**Polar metabolites in the heart of adult male F344 rats across eight weeks of treadmill endurance training**

Six-month-old male Fischer 344 rats ran on a treadmill five days a week for one, two, four or eight weeks. The program was progressive, at roughly 70% of each rat's maximal oxygen uptake, with session length rising to 50 minutes. Sedentary controls spent 15 minutes a day in a stationary treadmill lane and were collected alongside the eight-week group. Powdered whole heart was extracted in an organic solvent and profiled by hydrophilic-interaction chromatography with positive-mode mass spectrometry.

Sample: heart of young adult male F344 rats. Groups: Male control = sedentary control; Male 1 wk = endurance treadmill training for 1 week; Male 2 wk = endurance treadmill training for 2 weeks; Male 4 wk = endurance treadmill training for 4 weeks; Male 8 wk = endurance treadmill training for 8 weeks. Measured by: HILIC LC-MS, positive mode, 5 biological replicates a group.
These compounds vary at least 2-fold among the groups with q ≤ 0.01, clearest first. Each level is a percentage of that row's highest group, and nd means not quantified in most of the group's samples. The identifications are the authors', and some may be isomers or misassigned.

compound	Male control	Male 1 wk	Male 2 wk	Male 4 wk	Male 8 wk
N-Acetylserotonin	34	54	89	100	26
LPC 16:1	53	43	40	48	100
Bilirubin	72	42	100	31	75
N-Methylproline	66	68	100	42	77
Ala-Ala	47	53	58	100	38
CAR 6:0	63	75	54	100	38
CAR 4:0;OH	100	50	53	35	53
LPC 22:4	79	85	82	45	100
Hippuric acid	89	46	83	86	100

Among the few metabolites that differ between groups, none rises or falls steadily with training length. N-acetylserotonin and medium-chain acylcarnitine CAR 6:0 peak at four weeks and are lowest at eight weeks. N-methylproline and hippuric acid come mainly from plant food and gut microbes, so their variation may reflect diet or microbiota rather than cardiac metabolism, and the one-, two- and four-week groups were not collected at the same time as the controls.